## Ventricular lipidome of female and male FVB/N mice with cardiac-specific increased or decreased PI3K activity

Combined left and right ventricles were taken from mice about 20 weeks old carrying a cardiac-specific transgene for constitutively active or dominant-negative class IA PI3K, heterozygous or homozygous, and from non-transgenic littermates of both sexes. PI3K signalling downstream of IGF1 drives physiological, exercise-type heart growth and protects the heart. Its reduction leads to smaller hearts with impaired function and greater vulnerability to stress. Lipids were quantified by targeted LC-MS/MS.

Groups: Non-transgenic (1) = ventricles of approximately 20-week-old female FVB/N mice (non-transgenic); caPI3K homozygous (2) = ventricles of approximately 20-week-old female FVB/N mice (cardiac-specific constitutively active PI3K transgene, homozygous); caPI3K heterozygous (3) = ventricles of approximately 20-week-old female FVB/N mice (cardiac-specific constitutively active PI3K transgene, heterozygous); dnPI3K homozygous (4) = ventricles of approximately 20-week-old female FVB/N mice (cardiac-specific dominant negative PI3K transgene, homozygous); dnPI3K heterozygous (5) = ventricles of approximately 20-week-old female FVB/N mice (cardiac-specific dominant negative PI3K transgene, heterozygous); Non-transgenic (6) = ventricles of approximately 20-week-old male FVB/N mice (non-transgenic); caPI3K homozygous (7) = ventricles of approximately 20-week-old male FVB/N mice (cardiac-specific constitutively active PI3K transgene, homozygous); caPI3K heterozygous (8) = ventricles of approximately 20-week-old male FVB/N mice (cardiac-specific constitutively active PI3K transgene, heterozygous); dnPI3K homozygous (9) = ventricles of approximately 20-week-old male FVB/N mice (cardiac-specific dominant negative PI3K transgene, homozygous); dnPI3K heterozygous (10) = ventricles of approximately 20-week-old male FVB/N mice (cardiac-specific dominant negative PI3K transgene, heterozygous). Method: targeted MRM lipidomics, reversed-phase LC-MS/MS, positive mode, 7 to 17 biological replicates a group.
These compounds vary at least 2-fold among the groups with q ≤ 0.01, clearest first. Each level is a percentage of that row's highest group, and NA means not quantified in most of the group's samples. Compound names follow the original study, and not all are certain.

name,Non-transgenic (1),caPI3K homozygous (2),caPI3K heterozygous (3),dnPI3K homozygous (4),dnPI3K heterozygous (5),Non-transgenic (6),caPI3K homozygous (7),caPI3K heterozygous (8),dnPI3K homozygous (9),dnPI3K heterozygous (10)
PC P-16:0/18:1,49,98,88,22,24,45,100,73,19,22
PE O-18:1/22:6,53,84,82,18,30,70,100,78,27,34
CAR 16:0;OH,9,6,4,43,38,12,7,6,100,78
PC O-44:7,57,34,30,86,100,34,25,24,72,70
PC P-18:1/18:1,46,94,79,24,27,46,100,66,24,26
PE O-16:0/22:6,62,95,90,25,34,74,100,85,33,42
CAR 18:1;OH,11,8,4,44,40,13,8,8,100,88
CAR 18:0;OH,16,8,6,58,46,15,7,8,57,100
PE O-38:5,59,94,77,31,34,81,100,97,47,47
CAR 16:1;OH,9,6,4,31,33,11,6,6,100,78
GM3 18:1;O2/22:0,57,30,34,100,82,41,29,35,75,69
PE O-18:0/22:5,59,68,64,31,36,82,100,93,46,56
PE P-20:0/20:4,69,53,54,100,96,43,36,33,57,53
LPC 20:0,40,27,30,39,36,94,68,73,100,94
CAR 14:1;OH,7,7,7,28,22,8,10,7,100,66
TG 56:7,61,89,99,21,41,57,100,92,34,41
LPI 20:4,73,100,83,47,59,59,69,64,18,20
PE O-18:0/22:6,78,80,80,35,52,95,98,100,49,66
PE O-18:1/18:2,52,86,85,27,34,60,100,92,29,38
TG 56:6,60,88,83,20,40,57,93,100,26,42
PE P-20:0/22:6,69,45,46,98,100,50,39,37,83,79
PE P-18:1/18:2,62,100,85,40,42,57,93,83,33,38
PC O-46:7,60,30,36,79,100,38,22,23,50,52
CAR 14:0;OH,14,10,8,50,45,17,13,10,92,100
TG 58:9,61,75,88,18,35,64,99,100,25,49
HexCer 18:1;O2/22:0,45,30,35,100,78,44,42,38,80,72
PC 18:0_18:1,70,98,100,69,56,60,95,89,49,42
TG 56:8,59,80,91,24,38,54,100,100,31,45
PC P-18:0/22:6,61,44,42,76,84,64,50,48,100,100
PC 42:5,64,63,64,48,59,100,96,97,87,91
TG 58:8,83,77,84,20,46,75,100,100,27,52
PC P-18:0/20:4,77,55,59,100,95,64,51,48,91,83
PC 42:7,51,43,43,36,52,93,76,72,89,100
PC 42:6,50,45,45,46,53,88,72,71,81,100
TG 58:10,54,60,69,22,41,56,100,92,31,43
PC P-16:0/18:2,73,100,90,59,56,68,97,84,52,49
PE 20:0_20:4,62,64,72,42,53,100,100,96,62,80
PC 14:0_16:0,50,45,46,100,66,43,42,37,77,55
PC 32:2,45,49,48,87,63,50,60,52,100,72
HexCer 18:1;O2/20:0,43,29,24,100,68,41,30,35,86,63
PC 20:0_20:4,65,65,64,50,52,100,94,86,69,70
GM3 18:1;O2/24:0,47,29,41,100,94,33,27,29,62,70
PE P-18:1/22:5,52,89,76,28,38,80,100,92,47,53
PS 36:1,62,49,54,100,72,49,43,42,75,54
GM3 18:1;O2/18:0,69,41,45,100,92,43,26,38,51,51
PE P-20:1/20:4,76,59,55,93,100,40,37,35,69,45
PE 17:0_20:4,59,92,71,38,51,68,100,85,45,51
HexCer 18:2;O2/22:0,35,24,29,100,79,29,47,24,71,56
PE P-20:0/18:2,70,55,53,92,100,57,48,45,73,71
LPI 18:2,86,100,77,57,69,57,82,81,25,31
SM 16:1;O2/24:1,53,47,45,65,56,80,67,73,100,85
PC 42:10,61,82,83,26,35,100,79,90,26,37
GM3 18:1;O2/20:0,71,46,53,92,87,70,54,58,91,100
PE P-20:1/22:6,69,51,49,87,100,54,38,40,72,69
LPE P-20:0,53,23,29,100,71,32,23,24,56,42
CAR 18:0,40,22,15,75,65,30,25,30,100,79
SM 18:1;O2/18:0 or SM 16:1;O2/20:0,79,56,64,100,95,52,45,51,66,62
PE 18:1_18:2,58,100,80,55,53,60,100,85,49,47
PE P-16:0/22:5,60,91,79,48,45,75,100,91,56,57
CAR 16:0,39,27,21,100,83,38,39,39,73,72
PE O-16:0/18:2,47,67,57,40,40,100,92,94,63,91
GM3 18:2;O2/24:1,28,21,20,100,59,18,19,33,56,44
PC O-34:2,64,66,64,50,50,100,89,93,76,89
GM3 18:1;O2/24:1,47,33,43,100,81,41,29,49,74,69
PE 16:0_18:2,59,86,86,63,56,58,100,82,55,50
DG 18:0_20:4,66,51,56,100,78,54,48,46,81,71
HexCer 18:1;O2/24:0,54,32,40,100,65,42,41,39,91,56
Cer 18:2;O2/18:0,90,90,79,100,82,61,58,71,46,46
PC P-42:5,82,52,59,93,100,71,57,50,80,92
PC 44:12,64,52,51,22,41,100,58,70,28,50
SM 17:1;O2/16:0,82,63,64,100,87,48,47,49,72,63
CE 22:6,58,50,49,45,47,89,88,84,100,87
HexCer 18:1;O2/16:0,56,37,50,100,70,38,48,26,62,60
PC 38:7,69,68,74,42,59,100,88,83,87,93
PC 42:9,59,61,59,29,44,100,78,75,49,64
PC P-20:0/20:4,63,42,58,100,74,45,47,42,63,63
PC O-42:8,52,100,65,47,48,48,70,67,42,39
PE O-16:0/20:3,53,31,39,45,56,100,72,71,76,89
Hex2Cer 18:1;O2/22:0,67,47,47,100,83,59,38,43,58,48
PC O-18:0/18:2,57,41,46,51,56,90,63,87,79,100
PC O-16:0/22:6,86,86,82,49,73,100,88,84,69,90
PC 18:2_20:5,93,88,82,45,63,99,100,96,53,62
HexCer 18:1;O2/18:0,68,48,62,100,82,44,52,38,64,53
LPC O-22:1,45,36,36,100,76,31,31,27,82,55
PC 16:0_16:0,73,50,66,100,80,58,50,47,70,68
PE P-20:0/18:1,68,42,50,100,78,53,41,46,79,72
CAR 18:1,43,39,29,100,84,39,37,50,54,55
PC O-42:5,88,56,62,100,94,67,52,46,73,77
Cer 18:1;O2/18:0,90,71,78,100,85,61,57,55,50,49
SM 35:1;O2,75,52,68,100,85,54,45,45,76,66
Hex2Cer 18:1;O2/24:0,63,41,59,100,73,59,47,50,60,62
PC P-44:5,72,34,56,100,92,56,48,40,80,74
PC O-18:0/18:1,66,46,55,66,64,90,67,93,90,100
PE 15-MHDA_20:4,49,66,46,24,51,57,100,81,32,51
PC 14:0_22:6,58,51,49,73,66,60,68,57,100,88
SHexCer 18:1;O2/24:1,50,100,100,50,71,29,42,43,36,14
PC O-42:7,77,46,46,72,100,56,41,46,67,59
CE 20:4,63,48,47,58,53,74,65,64,100,78
SM 18:1;O2/14:0 or SM 16:1;O2/16:0,85,63,66,100,85,57,50,49,68,62
LPC P-18:0,70,38,61,100,91,67,45,58,73,85
GM3 18:1;O2/16:0,71,50,67,100,73,50,33,40,76,76
PE O-16:0/20:4,72,98,82,46,64,77,100,82,70,66
PE 16:1_18:2,48,80,66,51,50,53,100,89,74,49
PE P-17:0/22:6,86,100,93,48,65,89,93,88,65,63
PC 38:6,87,100,94,53,70,96,95,96,46,53
CAR 16:1,60,40,40,60,100,40,60,40,60,60
CAR 20:3,61,41,41,82,82,50,50,41,61,100
CE 20:5,85,47,37,77,65,79,72,66,100,85
CAR 14:0,57,43,29,100,78,57,57,57,57,57
LPC 18:1,76,72,100,75,67,61,64,64,41,44
DG 18:2_22:6,87,59,66,45,60,72,100,73,44,61
PC O-32:2,79,45,68,91,70,90,89,77,100,97
HexCer 18:1;O2/24:1,50,60,60,100,71,58,56,38,75,74
LPC 14:0,60,34,70,100,79,51,40,40,96,59
PI 16:0_16:1,49,74,66,63,42,58,92,100,81,55
LPC O-18:0,87,36,63,85,76,83,55,65,100,95
SM 44:2;O2,74,49,79,100,93,63,52,56,91,79
TG 54:4,78,86,89,48,81,65,82,100,50,68
LPE P-18:0,81,35,71,100,67,64,44,48,77,63
LPC 22:6;O,79,26,74,100,85,71,39,42,52,67
Hex2Cer 18:2;O2/24:1,100,43,33,87,90,30,63,73,80,43
HexCer 18:2;O2/20:0,35,44,41,100,53,53,41,35,53,56
CE 20:4;O,64,33,51,100,59,61,55,49,66,60
Cer 18:1;O/22:0,78,53,44,100,72,64,50,44,78,72
PI 20:0_20:4,52,60,59,49,54,77,100,72,81,83
PC P-16:0/14:0,65,44,65,100,71,52,54,50,73,56
PC O-40:7,95,89,90,49,72,100,87,85,68,84
PC 42:2,79,49,62,90,92,86,58,67,100,92
Hex3Cer 18:1;O2/24:1,49,59,65,87,100,35,53,32,65,81
LPC O-24:1,82,45,55,100,95,59,50,45,82,73
PE P-18:1/22:6,90,100,78,42,70,87,95,90,55,67
PE P-18:1/18:3,61,76,68,49,50,60,100,76,52,51
PC O-44:6,58,42,58,100,75,58,54,42,92,83
CAR 18:2,40,40,60,100,89,40,60,60,60,80
Hex2Cer 18:1;O2/20:0,83,68,63,100,91,73,72,75,46,63
HexCer 18:2;O2/24:0,50,45,40,100,55,40,40,50,50,59
LPC O-22:0,75,50,50,83,75,62,49,58,100,75
PC 16:1_20:4,66,66,54,71,75,70,66,48,100,80
CAR 12:1,50,50,50,50,50,50,50,50,100,100
LPC 20:2,69,52,56,100,79,69,49,64,63,61
Hex2Cer 18:1;O2/16:0,77,60,67,100,77,62,47,54,78,47
Cer 18:0;O/22:0,79,61,50,79,96,57,75,64,100,78
CAR 14:1,50,50,50,100,100,50,50,50,100,100

Hydroxylated long-chain acylcarnitines (CAR 14:0;OH to 18:1;OH) are raised in dominant-negative PI3K ventricles, most strongly in males; these species point to incomplete fatty-acid beta-oxidation. Constitutively active PI3K ventricles are richer in polyunsaturated triglycerides with 56 to 58 carbons, which are lowest in dominant-negative hearts. They are also richer in many ether and plasmalogen PE and PC species, although others, such as those carrying 20:4, are highest in dominant-negative hearts. GM3 d18:1/22:0 and HexCer d18:1/22:0 peak in female homozygous dominant-negative ventricles, and LPC 20:0 is higher in males across genotypes.